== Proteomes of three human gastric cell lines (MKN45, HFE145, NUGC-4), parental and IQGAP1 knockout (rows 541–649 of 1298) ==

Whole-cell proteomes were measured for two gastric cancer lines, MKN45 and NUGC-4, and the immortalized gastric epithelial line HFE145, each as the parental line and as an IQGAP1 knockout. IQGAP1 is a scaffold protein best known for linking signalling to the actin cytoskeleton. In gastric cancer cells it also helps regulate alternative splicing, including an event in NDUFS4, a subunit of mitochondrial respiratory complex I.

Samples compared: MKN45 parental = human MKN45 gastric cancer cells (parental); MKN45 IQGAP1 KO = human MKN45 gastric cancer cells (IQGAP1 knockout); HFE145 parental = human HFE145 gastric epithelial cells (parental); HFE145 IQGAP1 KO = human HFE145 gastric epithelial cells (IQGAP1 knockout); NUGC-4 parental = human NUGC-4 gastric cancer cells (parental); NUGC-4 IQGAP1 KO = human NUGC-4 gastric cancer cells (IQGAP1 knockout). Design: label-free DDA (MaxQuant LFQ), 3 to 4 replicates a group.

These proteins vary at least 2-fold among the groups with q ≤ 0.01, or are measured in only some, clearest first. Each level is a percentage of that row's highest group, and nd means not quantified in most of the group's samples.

SFXN3 (Sideroflexin-3) [Q9BWM7]: MKN45 parental = 53, MKN45 IQGAP1 KO = 69, HFE145 parental = 43, HFE145 IQGAP1 KO = 19, NUGC-4 parental = 100, NUGC-4 IQGAP1 KO = 93; MLEC (Malectin) [Q14165]: MKN45 parental = 73, MKN45 IQGAP1 KO = 100, HFE145 parental = 48, HFE145 IQGAP1 KO = 32, NUGC-4 parental = 85, NUGC-4 IQGAP1 KO = 65; SRPRA (Signal recognition particle receptor subunit alpha) [P08240]: MKN45 parental = 93, MKN45 IQGAP1 KO = 100, HFE145 parental = 41, HFE145 IQGAP1 KO = 36, NUGC-4 parental = 60, NUGC-4 IQGAP1 KO = 45; CYRIB (CYFIP-related Rac1 interactor B) [Q9NUQ9]: MKN45 parental = 25, MKN45 IQGAP1 KO = 39, HFE145 parental = 100, HFE145 IQGAP1 KO = 88, NUGC-4 parental = 30, NUGC-4 IQGAP1 KO = nd; TRIO (Triple functional domain protein) [O75962]: MKN45 parental = 34, MKN45 IQGAP1 KO = 35, HFE145 parental = 100, HFE145 IQGAP1 KO = 93, NUGC-4 parental = nd, NUGC-4 IQGAP1 KO = nd; SELENOI (Ethanolaminephosphotransferase 1) [Q9C0D9]: MKN45 parental = 19, MKN45 IQGAP1 KO = 22, HFE145 parental = nd, HFE145 IQGAP1 KO = nd, NUGC-4 parental = 100, NUGC-4 IQGAP1 KO = 34; PDIA4 (Protein disulfide-isomerase A4) [P13667]: MKN45 parental = 76, MKN45 IQGAP1 KO = 87, HFE145 parental = 37, HFE145 IQGAP1 KO = 25, NUGC-4 parental = 100, NUGC-4 IQGAP1 KO = 95; ATP5PB (ATP synthase peripheral stalk subunit b, mitochondrial) [P24539]: MKN45 parental = 55, MKN45 IQGAP1 KO = 55, HFE145 parental = 32, HFE145 IQGAP1 KO = 22, NUGC-4 parental = 100, NUGC-4 IQGAP1 KO = 70; SDHA (Succinate dehydrogenase [ubiquinone] flavoprotein subunit, mitochondrial) [P31040]: MKN45 parental = 68, MKN45 IQGAP1 KO = 63, HFE145 parental = 45, HFE145 IQGAP1 KO = 24, NUGC-4 parental = 100, NUGC-4 IQGAP1 KO = 72; TRIP13 (Pachytene checkpoint protein 2 homolog) [Q15645]: MKN45 parental = 100, MKN45 IQGAP1 KO = 79, HFE145 parental = 79, HFE145 IQGAP1 KO = 58, NUGC-4 parental = 19, NUGC-4 IQGAP1 KO = nd; NDUFB9 (NADH dehydrogenase [ubiquinone] 1 beta subcomplex subunit 9) [Q9Y6M9]: MKN45 parental = 45, MKN45 IQGAP1 KO = 39, HFE145 parental = 21, HFE145 IQGAP1 KO = nd, NUGC-4 parental = 100, NUGC-4 IQGAP1 KO = 64; MARCKS (Myristoylated alanine-rich C-kinase substrate) [P29966]: MKN45 parental = nd, MKN45 IQGAP1 KO = 15, HFE145 parental = 44, HFE145 IQGAP1 KO = 100, NUGC-4 parental = nd, NUGC-4 IQGAP1 KO = nd; TPM4 (Tropomyosin alpha-4 chain) [P67936]: MKN45 parental = 27, MKN45 IQGAP1 KO = 28, HFE145 parental = 79, HFE145 IQGAP1 KO = 100, NUGC-4 parental = nd, NUGC-4 IQGAP1 KO = 15; EFHD2 (EF-hand domain-containing protein D2) [Q96C19]: MKN45 parental = 100, MKN45 IQGAP1 KO = 78, HFE145 parental = 57, HFE145 IQGAP1 KO = 33, NUGC-4 parental = 27, NUGC-4 IQGAP1 KO = 49; CCT7 (T-complex protein 1 subunit eta) [Q99832]: MKN45 parental = 100, MKN45 IQGAP1 KO = 91, HFE145 parental = 67, HFE145 IQGAP1 KO = 80, NUGC-4 parental = 36, NUGC-4 IQGAP1 KO = 47; PIGO (GPI ethanolamine phosphate transferase 3, catalytic subunit) [Q8TEQ8]: MKN45 parental = 28, MKN45 IQGAP1 KO = 26, HFE145 parental = 24, HFE145 IQGAP1 KO = nd, NUGC-4 parental = 100, NUGC-4 IQGAP1 KO = 75; ALG5 (Dolichyl-phosphate beta-glucosyltransferase) [Q9Y673]: MKN45 parental = 96, MKN45 IQGAP1 KO = 98, HFE145 parental = 25, HFE145 IQGAP1 KO = 25, NUGC-4 parental = 100, NUGC-4 IQGAP1 KO = 59; NDUFB6 (NADH dehydrogenase [ubiquinone] 1 beta subcomplex subunit 6) [O95139]: MKN45 parental = 54, MKN45 IQGAP1 KO = 51, HFE145 parental = 44, HFE145 IQGAP1 KO = 19, NUGC-4 parental = 100, NUGC-4 IQGAP1 KO = 82; TAP2 (Antigen peptide transporter 2) [Q03519]: MKN45 parental = 97, MKN45 IQGAP1 KO = 100, HFE145 parental = 48, HFE145 IQGAP1 KO = nd, NUGC-4 parental = 59, NUGC-4 IQGAP1 KO = 25.
ATP5MF (ATP synthase F(0) complex subunit f, mitochondrial) [P56134]: MKN45 parental = 66, MKN45 IQGAP1 KO = 59, HFE145 parental = 34, HFE145 IQGAP1 KO = 14, NUGC-4 parental = 100, NUGC-4 IQGAP1 KO = 62; YWHAQ (14-3-3 protein theta) [P27348]: MKN45 parental = 32, MKN45 IQGAP1 KO = 31, HFE145 parental = 80, HFE145 IQGAP1 KO = 100, NUGC-4 parental = 45, NUGC-4 IQGAP1 KO = 71; NDUFA12 (NADH dehydrogenase [ubiquinone] 1 alpha subcomplex subunit 12) [Q9UI09]: MKN45 parental = 48, MKN45 IQGAP1 KO = 55, HFE145 parental = 33, HFE145 IQGAP1 KO = 18, NUGC-4 parental = 100, NUGC-4 IQGAP1 KO = 46; TIMM50 (Mitochondrial import inner membrane translocase subunit TIM50) [Q3ZCQ8]: MKN45 parental = 94, MKN45 IQGAP1 KO = 100, HFE145 parental = 34, HFE145 IQGAP1 KO = 23, NUGC-4 parental = 85, NUGC-4 IQGAP1 KO = 65; RAB11B (Ras-related protein Rab-11B) [Q15907]: MKN45 parental = 54, MKN45 IQGAP1 KO = 59, HFE145 parental = 28, HFE145 IQGAP1 KO = 33, NUGC-4 parental = 100, NUGC-4 IQGAP1 KO = 80; FKBP2 (Peptidyl-prolyl cis-trans isomerase FKBP2) [P26885]: MKN45 parental = 32, MKN45 IQGAP1 KO = 33, HFE145 parental = 29, HFE145 IQGAP1 KO = 25, NUGC-4 parental = 100, NUGC-4 IQGAP1 KO = 65; ATP6V1C1 (V-type proton ATPase subunit C 1) [P21283]: MKN45 parental = 39, MKN45 IQGAP1 KO = 39, HFE145 parental = 100, HFE145 IQGAP1 KO = 95, NUGC-4 parental = 80, NUGC-4 IQGAP1 KO = 70; PRRC2C (Protein PRRC2C) [Q9Y520]: MKN45 parental = 39, MKN45 IQGAP1 KO = 43, HFE145 parental = 60, HFE145 IQGAP1 KO = 100, NUGC-4 parental = 34, NUGC-4 IQGAP1 KO = 24; DYNLT1 (Dynein light chain Tctex-type 1) [P63172]: MKN45 parental = 40, MKN45 IQGAP1 KO = 37, HFE145 parental = 88, HFE145 IQGAP1 KO = 100, NUGC-4 parental = 33, NUGC-4 IQGAP1 KO = nd; MRPS22 (Small ribosomal subunit protein mS22) [P82650]: MKN45 parental = 36, MKN45 IQGAP1 KO = 15, HFE145 parental = nd, HFE145 IQGAP1 KO = 100, NUGC-4 parental = 38, NUGC-4 IQGAP1 KO = 84; GRIPAP1 (GRIP1-associated protein 1) [Q4V328]: MKN45 parental = 84, MKN45 IQGAP1 KO = 17, HFE145 parental = 44, HFE145 IQGAP1 KO = 100, NUGC-4 parental = 31, NUGC-4 IQGAP1 KO = 76; HIBADH (3-hydroxyisobutyrate dehydrogenase, mitochondrial) [P31937]: MKN45 parental = 54, MKN45 IQGAP1 KO = 67, HFE145 parental = 26, HFE145 IQGAP1 KO = nd, NUGC-4 parental = 100, NUGC-4 IQGAP1 KO = 77; TSFM (Elongation factor Ts, mitochondrial) [P43897]: MKN45 parental = 41, MKN45 IQGAP1 KO = 45, HFE145 parental = 29, HFE145 IQGAP1 KO = 22, NUGC-4 parental = 100, NUGC-4 IQGAP1 KO = 82; SNX1 (Sorting nexin-1) [Q13596]: MKN45 parental = 74, MKN45 IQGAP1 KO = 67, HFE145 parental = 100, HFE145 IQGAP1 KO = 77, NUGC-4 parental = 30, NUGC-4 IQGAP1 KO = 48; MRPL46 (Large ribosomal subunit protein mL46) [Q9H2W6]: MKN45 parental = 56, MKN45 IQGAP1 KO = 61, HFE145 parental = 23, HFE145 IQGAP1 KO = nd, NUGC-4 parental = 100, NUGC-4 IQGAP1 KO = 82; LAMP2 (Lysosome-associated membrane glycoprotein 2) [P13473]: MKN45 parental = 25, MKN45 IQGAP1 KO = 22, HFE145 parental = 72, HFE145 IQGAP1 KO = 100, NUGC-4 parental = nd, NUGC-4 IQGAP1 KO = nd; EIF2S3/EIF2S3B (Eukaryotic translation initiation factor 2 subunit 3) [P41091]: MKN45 parental = 69, MKN45 IQGAP1 KO = 54, HFE145 parental = 84, HFE145 IQGAP1 KO = 100, NUGC-4 parental = 40, NUGC-4 IQGAP1 KO = 39; IGF2BP3 (Insulin-like growth factor 2 mRNA-binding protein 3) [O00425]: MKN45 parental = 52, MKN45 IQGAP1 KO = 65, HFE145 parental = 40, HFE145 IQGAP1 KO = 41, NUGC-4 parental = 99, NUGC-4 IQGAP1 KO = 100; LDHA (L-lactate dehydrogenase A chain) [P00338]: MKN45 parental = 38, MKN45 IQGAP1 KO = 37, HFE145 parental = 100, HFE145 IQGAP1 KO = 96, NUGC-4 parental = 37, NUGC-4 IQGAP1 KO = 45.
CAPG (Macrophage-capping protein) [P40121]: MKN45 parental = 69, MKN45 IQGAP1 KO = 100, HFE145 parental = 28, HFE145 IQGAP1 KO = 26, NUGC-4 parental = nd, NUGC-4 IQGAP1 KO = nd; LGALS3 (Galectin-3) [P17931]: MKN45 parental = 36, MKN45 IQGAP1 KO = 36, HFE145 parental = 76, HFE145 IQGAP1 KO = 100, NUGC-4 parental = 48, NUGC-4 IQGAP1 KO = 59; EIF6 (Eukaryotic translation initiation factor 6) [P56537]: MKN45 parental = 42, MKN45 IQGAP1 KO = 48, HFE145 parental = 94, HFE145 IQGAP1 KO = 100, NUGC-4 parental = 37, NUGC-4 IQGAP1 KO = 41; EPS8L3 (Epidermal growth factor receptor kinase substrate 8-like protein 3) [Q8TE67]: MKN45 parental = 44, MKN45 IQGAP1 KO = 29, HFE145 parental = nd, HFE145 IQGAP1 KO = nd, NUGC-4 parental = 100, NUGC-4 IQGAP1 KO = 69; P4HB (Protein disulfide-isomerase) [P07237]: MKN45 parental = 38, MKN45 IQGAP1 KO = 39, HFE145 parental = 28, HFE145 IQGAP1 KO = 27, NUGC-4 parental = 100, NUGC-4 IQGAP1 KO = 66; ATP2B4 (Plasma membrane calcium-transporting ATPase 4) [P23634]: MKN45 parental = nd, MKN45 IQGAP1 KO = 14, HFE145 parental = 71, HFE145 IQGAP1 KO = 100, NUGC-4 parental = nd, NUGC-4 IQGAP1 KO = nd; OCIAD1 (OCIA domain-containing protein 1) [Q9NX40]: MKN45 parental = 50, MKN45 IQGAP1 KO = 61, HFE145 parental = 42, HFE145 IQGAP1 KO = 15, NUGC-4 parental = 100, NUGC-4 IQGAP1 KO = 46; MAN1B1 (Endoplasmic reticulum mannosyl-oligosaccharide 1,2-alpha-mannosidase) [Q9UKM7]: MKN45 parental = 70, MKN45 IQGAP1 KO = 100, HFE145 parental = 29, HFE145 IQGAP1 KO = 20, NUGC-4 parental = 85, NUGC-4 IQGAP1 KO = 46; VAPB (Vesicle-associated membrane protein-associated protein B/C) [O95292]: MKN45 parental = 46, MKN45 IQGAP1 KO = 56, HFE145 parental = 43, HFE145 IQGAP1 KO = 33, NUGC-4 parental = 100, NUGC-4 IQGAP1 KO = 77; RAB25 (Ras-related protein Rab-25) [P57735]: MKN45 parental = 35, MKN45 IQGAP1 KO = 38, HFE145 parental = nd, HFE145 IQGAP1 KO = nd, NUGC-4 parental = 100, NUGC-4 IQGAP1 KO = 91; ATP5F1C (ATP synthase F(1) complex subunit gamma, mitochondrial) [P36542]: MKN45 parental = 59, MKN45 IQGAP1 KO = 62, HFE145 parental = 36, HFE145 IQGAP1 KO = 23, NUGC-4 parental = 100, NUGC-4 IQGAP1 KO = 65; UQCRQ (Cytochrome b-c1 complex subunit 8) [O14949]: MKN45 parental = 64, MKN45 IQGAP1 KO = 74, HFE145 parental = 38, HFE145 IQGAP1 KO = 19, NUGC-4 parental = 100, NUGC-4 IQGAP1 KO = 58; TMX2 (Thioredoxin-related transmembrane protein 2) [Q9Y320]: MKN45 parental = 44, MKN45 IQGAP1 KO = 31, HFE145 parental = 30, HFE145 IQGAP1 KO = 19, NUGC-4 parental = 100, NUGC-4 IQGAP1 KO = 60; BTF3 (Transcription factor BTF3) [P20290]: MKN45 parental = 62, MKN45 IQGAP1 KO = 58, HFE145 parental = 81, HFE145 IQGAP1 KO = 100, NUGC-4 parental = 26, NUGC-4 IQGAP1 KO = 38; SLC35B2 (Adenosine 3'-phospho 5'-phosphosulfate transporter 1) [Q8TB61]: MKN45 parental = 65, MKN45 IQGAP1 KO = 75, HFE145 parental = 18, HFE145 IQGAP1 KO = 14, NUGC-4 parental = 100, NUGC-4 IQGAP1 KO = 38; KIF11 (Kinesin-like protein KIF11) [P52732]: MKN45 parental = 41, MKN45 IQGAP1 KO = 43, HFE145 parental = 76, HFE145 IQGAP1 KO = 100, NUGC-4 parental = 26, NUGC-4 IQGAP1 KO = nd; GNA13 (Guanine nucleotide-binding protein subunit alpha-13) [Q14344]: MKN45 parental = nd, MKN45 IQGAP1 KO = nd, HFE145 parental = 96, HFE145 IQGAP1 KO = 100, NUGC-4 parental = 33, NUGC-4 IQGAP1 KO = 79; PRKACA (cAMP-dependent protein kinase catalytic subunit alpha) [P17612]: MKN45 parental = 31, MKN45 IQGAP1 KO = 25, HFE145 parental = 100, HFE145 IQGAP1 KO = 92, NUGC-4 parental = 39, NUGC-4 IQGAP1 KO = 44; IDH1 (Isocitrate dehydrogenase [NADP] cytoplasmic) [O75874]: MKN45 parental = 32, MKN45 IQGAP1 KO = 40, HFE145 parental = 23, HFE145 IQGAP1 KO = 27, NUGC-4 parental = 86, NUGC-4 IQGAP1 KO = 100.
GSN (Gelsolin) [P06396]: MKN45 parental = 46, MKN45 IQGAP1 KO = 45, HFE145 parental = 71, HFE145 IQGAP1 KO = 100, NUGC-4 parental = 27, NUGC-4 IQGAP1 KO = 23; CTSC (Dipeptidyl peptidase 1) [P53634]: MKN45 parental = 46, MKN45 IQGAP1 KO = 26, HFE145 parental = nd, HFE145 IQGAP1 KO = nd, NUGC-4 parental = 100, NUGC-4 IQGAP1 KO = 43; CCT5 (T-complex protein 1 subunit epsilon) [P48643]: MKN45 parental = 98, MKN45 IQGAP1 KO = 82, HFE145 parental = 70, HFE145 IQGAP1 KO = 100, NUGC-4 parental = 36, NUGC-4 IQGAP1 KO = 48; DNAJC9 (DnaJ homolog subfamily C member 9) [Q8WXX5]: MKN45 parental = 43, MKN45 IQGAP1 KO = 27, HFE145 parental = 78, HFE145 IQGAP1 KO = 100, NUGC-4 parental = 31, NUGC-4 IQGAP1 KO = 53; MVP (Major vault protein) [Q14764]: MKN45 parental = 38, MKN45 IQGAP1 KO = 39, HFE145 parental = 41, HFE145 IQGAP1 KO = 35, NUGC-4 parental = 76, NUGC-4 IQGAP1 KO = 100; PRKDC (DNA-dependent protein kinase catalytic subunit) [P78527]: MKN45 parental = 31, MKN45 IQGAP1 KO = 29, HFE145 parental = 83, HFE145 IQGAP1 KO = 100, NUGC-4 parental = 45, NUGC-4 IQGAP1 KO = 35; PLOD2 (Procollagen-lysine,2-oxoglutarate 5-dioxygenase 2) [O00469]: MKN45 parental = 23, MKN45 IQGAP1 KO = 23, HFE145 parental = 100, HFE145 IQGAP1 KO = 57, NUGC-4 parental = nd, NUGC-4 IQGAP1 KO = nd; BSG (Basigin) [P35613]: MKN45 parental = 34, MKN45 IQGAP1 KO = 26, HFE145 parental = 57, HFE145 IQGAP1 KO = 100, NUGC-4 parental = 35, NUGC-4 IQGAP1 KO = 50; IGF2R (Cation-independent mannose-6-phosphate receptor) [P11717]: MKN45 parental = 25, MKN45 IQGAP1 KO = 45, HFE145 parental = 94, HFE145 IQGAP1 KO = 100, NUGC-4 parental = 37, NUGC-4 IQGAP1 KO = 28; NDUFS4 (NADH dehydrogenase [ubiquinone] iron-sulfur protein 4, mitochondrial) [O43181]: MKN45 parental = 54, MKN45 IQGAP1 KO = 43, HFE145 parental = 29, HFE145 IQGAP1 KO = nd, NUGC-4 parental = 100, NUGC-4 IQGAP1 KO = 49; F11R (Junctional adhesion molecule A) [Q9Y624]: MKN45 parental = 28, MKN45 IQGAP1 KO = 29, HFE145 parental = nd, HFE145 IQGAP1 KO = nd, NUGC-4 parental = 59, NUGC-4 IQGAP1 KO = 100; CCT8 (T-complex protein 1 subunit theta) [P50990]: MKN45 parental = 97, MKN45 IQGAP1 KO = 90, HFE145 parental = 71, HFE145 IQGAP1 KO = 100, NUGC-4 parental = 37, NUGC-4 IQGAP1 KO = 54; SERBP1 (SERPINE1 mRNA-binding protein 1) [Q8NC51]: MKN45 parental = 44, MKN45 IQGAP1 KO = 60, HFE145 parental = 89, HFE145 IQGAP1 KO = 100, NUGC-4 parental = 25, NUGC-4 IQGAP1 KO = 26; ARHGDIA (Rho GDP-dissociation inhibitor 1) [P52565]: MKN45 parental = 33, MKN45 IQGAP1 KO = 30, HFE145 parental = 100, HFE145 IQGAP1 KO = 94, NUGC-4 parental = 38, NUGC-4 IQGAP1 KO = 64; GLB1L2 (Beta-galactosidase-1-like protein 2) [Q8IW92]: MKN45 parental = 36, MKN45 IQGAP1 KO = 100, HFE145 parental = nd, HFE145 IQGAP1 KO = nd, NUGC-4 parental = 9, NUGC-4 IQGAP1 KO = nd; HDLBP (Vigilin) [Q00341]: MKN45 parental = 31, MKN45 IQGAP1 KO = 42, HFE145 parental = 100, HFE145 IQGAP1 KO = 97, NUGC-4 parental = 55, NUGC-4 IQGAP1 KO = 40; CALM3/CALM2/CALM1 (Calmodulin-3) [P0DP25]: MKN45 parental = 48, MKN45 IQGAP1 KO = 15, HFE145 parental = 100, HFE145 IQGAP1 KO = 82, NUGC-4 parental = 16, NUGC-4 IQGAP1 KO = nd; SLC6A14 (Sodium- and chloride-dependent neutral and basic amino acid transporter B(0+)) [Q9UN76]: MKN45 parental = 24, MKN45 IQGAP1 KO = nd, HFE145 parental = nd, HFE145 IQGAP1 KO = nd, NUGC-4 parental = 100, NUGC-4 IQGAP1 KO = 31; ZFPL1 (Zinc finger protein-like 1) [O95159]: MKN45 parental = 71, MKN45 IQGAP1 KO = 71, HFE145 parental = 26, HFE145 IQGAP1 KO = nd, NUGC-4 parental = 100, NUGC-4 IQGAP1 KO = nd.
TMEM33 (Transmembrane protein 33) [P57088]: MKN45 parental = 78, MKN45 IQGAP1 KO = 85, HFE145 parental = 45, HFE145 IQGAP1 KO = 19, NUGC-4 parental = 100, NUGC-4 IQGAP1 KO = 47; CPNE3 (Copine-3) [O75131]: MKN45 parental = 39, MKN45 IQGAP1 KO = 37, HFE145 parental = 95, HFE145 IQGAP1 KO = 100, NUGC-4 parental = 36, NUGC-4 IQGAP1 KO = 33; CTNNA1 (Catenin alpha-1) [P35221]: MKN45 parental = 98, MKN45 IQGAP1 KO = 100, HFE145 parental = 91, HFE145 IQGAP1 KO = 92, NUGC-4 parental = 30, NUGC-4 IQGAP1 KO = 56; RAB11FIP1 (Rab11 family-interacting protein 1) [Q6WKZ4]: MKN45 parental = 100, MKN45 IQGAP1 KO = 88, HFE145 parental = 30, HFE145 IQGAP1 KO = 49, NUGC-4 parental = 94, NUGC-4 IQGAP1 KO = 62; PARP1 (Poly [ADP-ribose] polymerase 1) [P09874]: MKN45 parental = 13, MKN45 IQGAP1 KO = 16, HFE145 parental = 27, HFE145 IQGAP1 KO = 29, NUGC-4 parental = 42, NUGC-4 IQGAP1 KO = 100; KLC2 (Kinesin light chain 2) [Q9H0B6]: MKN45 parental = 68, MKN45 IQGAP1 KO = 71, HFE145 parental = 96, HFE145 IQGAP1 KO = 100, NUGC-4 parental = 41, NUGC-4 IQGAP1 KO = 35; CTSA (Lysosomal protective protein) [P10619]: MKN45 parental = 28, MKN45 IQGAP1 KO = 31, HFE145 parental = 86, HFE145 IQGAP1 KO = 100, NUGC-4 parental = 41, NUGC-4 IQGAP1 KO = 35; CCDC47 (PAT complex subunit CCDC47) [Q96A33]: MKN45 parental = 55, MKN45 IQGAP1 KO = 59, HFE145 parental = 44, HFE145 IQGAP1 KO = 32, NUGC-4 parental = 100, NUGC-4 IQGAP1 KO = 71; FHL2 (Four and a half LIM domains protein 2) [Q14192]: MKN45 parental = 26, MKN45 IQGAP1 KO = 37, HFE145 parental = 70, HFE145 IQGAP1 KO = 100, NUGC-4 parental = nd, NUGC-4 IQGAP1 KO = nd; SLC25A19 (Mitochondrial thiamine pyrophosphate carrier) [Q9HC21]: MKN45 parental = 45, MKN45 IQGAP1 KO = 39, HFE145 parental = 23, HFE145 IQGAP1 KO = nd, NUGC-4 parental = 100, NUGC-4 IQGAP1 KO = 56; TNKS1BP1 (182 kDa tankyrase-1-binding protein) [Q9C0C2]: MKN45 parental = 24, MKN45 IQGAP1 KO = 41, HFE145 parental = 86, HFE145 IQGAP1 KO = 100, NUGC-4 parental = 69, NUGC-4 IQGAP1 KO = 92; IQGAP2 (Ras GTPase-activating-like protein IQGAP2) [Q13576]: MKN45 parental = 12, MKN45 IQGAP1 KO = 28, HFE145 parental = nd, HFE145 IQGAP1 KO = nd, NUGC-4 parental = 42, NUGC-4 IQGAP1 KO = 100; CDH1 (Cadherin-1) [P12830]: MKN45 parental = 97, MKN45 IQGAP1 KO = 100, HFE145 parental = nd, HFE145 IQGAP1 KO = nd, NUGC-4 parental = 28, NUGC-4 IQGAP1 KO = 45; MYO1C (Unconventional myosin-Ic) [O00159]: MKN45 parental = 36, MKN45 IQGAP1 KO = 53, HFE145 parental = 88, HFE145 IQGAP1 KO = 100, NUGC-4 parental = 29, NUGC-4 IQGAP1 KO = 51; RAB6A (Ras-related protein Rab-6A) [P20340]: MKN45 parental = 58, MKN45 IQGAP1 KO = 59, HFE145 parental = 39, HFE145 IQGAP1 KO = 37, NUGC-4 parental = 100, NUGC-4 IQGAP1 KO = 86; RAC1 (Ras-related C3 botulinum toxin substrate 1) [P63000]: MKN45 parental = 51, MKN45 IQGAP1 KO = 57, HFE145 parental = 96, HFE145 IQGAP1 KO = 100, NUGC-4 parental = 37, NUGC-4 IQGAP1 KO = 49; PDCD5 (Programmed cell death protein 5) [O14737]: MKN45 parental = 82, MKN45 IQGAP1 KO = 89, HFE145 parental = 100, HFE145 IQGAP1 KO = 70, NUGC-4 parental = 27, NUGC-4 IQGAP1 KO = 39; GDI2 (Rab GDP dissociation inhibitor beta) [P50395]: MKN45 parental = 37, MKN45 IQGAP1 KO = 40, HFE145 parental = 75, HFE145 IQGAP1 KO = 100, NUGC-4 parental = 46, NUGC-4 IQGAP1 KO = 59; CAPNS1 (Calpain small subunit 1) [P04632]: MKN45 parental = 28, MKN45 IQGAP1 KO = 44, HFE145 parental = 62, HFE145 IQGAP1 KO = 100, NUGC-4 parental = 30, NUGC-4 IQGAP1 KO = 50.
ANXA1 (Annexin A1) [P04083]: MKN45 parental = 46, MKN45 IQGAP1 KO = 100, HFE145 parental = 57, HFE145 IQGAP1 KO = 61, NUGC-4 parental = 26, NUGC-4 IQGAP1 KO = 39; NOMO2/NOMO3/NOMO1 (BOS complex subunit NOMO2) [Q5JPE7]: MKN45 parental = 74, MKN45 IQGAP1 KO = 77, HFE145 parental = 45, HFE145 IQGAP1 KO = 35, NUGC-4 parental = 100, NUGC-4 IQGAP1 KO = 67; EMC3 (ER membrane protein complex subunit 3) [Q9P0I2]: MKN45 parental = 51, MKN45 IQGAP1 KO = 54, HFE145 parental = 42, HFE145 IQGAP1 KO = 27, NUGC-4 parental = 100, NUGC-4 IQGAP1 KO = 67; TJP2 (Tight junction protein 2) [Q9UDY2]: MKN45 parental = 35, MKN45 IQGAP1 KO = 39, HFE145 parental = 27, HFE145 IQGAP1 KO = 34, NUGC-4 parental = 52, NUGC-4 IQGAP1 KO = 100; RPS21 (Small ribosomal subunit protein eS21) [P63220]: MKN45 parental = 48, MKN45 IQGAP1 KO = 51, HFE145 parental = 74, HFE145 IQGAP1 KO = 100, NUGC-4 parental = 31, NUGC-4 IQGAP1 KO = 36; EIF2S1 (Eukaryotic translation initiation factor 2 subunit 1) [P05198]: MKN45 parental = 57, MKN45 IQGAP1 KO = 45, HFE145 parental = 80, HFE145 IQGAP1 KO = 100, NUGC-4 parental = 42, NUGC-4 IQGAP1 KO = 40; DYNC1I2 (Cytoplasmic dynein 1 intermediate chain 2) [Q13409]: MKN45 parental = 45, MKN45 IQGAP1 KO = 39, HFE145 parental = 100, HFE145 IQGAP1 KO = 96, NUGC-4 parental = 28, NUGC-4 IQGAP1 KO = 30; PABPC4 (Polyadenylate-binding protein 4) [Q13310]: MKN45 parental = 51, MKN45 IQGAP1 KO = 42, HFE145 parental = 100, HFE145 IQGAP1 KO = 85, NUGC-4 parental = 38, NUGC-4 IQGAP1 KO = 33; TFAM (Transcription factor A, mitochondrial) [Q00059]: MKN45 parental = 91, MKN45 IQGAP1 KO = 100, HFE145 parental = 79, HFE145 IQGAP1 KO = 24, NUGC-4 parental = 100, NUGC-4 IQGAP1 KO = 81; DNAJA2 (DnaJ homolog subfamily A member 2) [O60884]: MKN45 parental = 90, MKN45 IQGAP1 KO = 100, HFE145 parental = 39, HFE145 IQGAP1 KO = 35, NUGC-4 parental = 45, NUGC-4 IQGAP1 KO = 52; PPA1 (Inorganic pyrophosphatase) [Q15181]: MKN45 parental = 69, MKN45 IQGAP1 KO = 100, HFE145 parental = 36, HFE145 IQGAP1 KO = 40, NUGC-4 parental = 64, NUGC-4 IQGAP1 KO = 92; FASN (Fatty acid synthase) [P49327]: MKN45 parental = 58, MKN45 IQGAP1 KO = 44, HFE145 parental = 36, HFE145 IQGAP1 KO = 41, NUGC-4 parental = 100, NUGC-4 IQGAP1 KO = 94; HACL1 (2-hydroxyacyl-CoA lyase 1) [Q9UJ83]: MKN45 parental = 29, MKN45 IQGAP1 KO = 40, HFE145 parental = 25, HFE145 IQGAP1 KO = nd, NUGC-4 parental = 100, NUGC-4 IQGAP1 KO = 100; ARF6 (ADP-ribosylation factor 6) [P62330]: MKN45 parental = 58, MKN45 IQGAP1 KO = 100, HFE145 parental = 65, HFE145 IQGAP1 KO = 41, NUGC-4 parental = 27, NUGC-4 IQGAP1 KO = 44.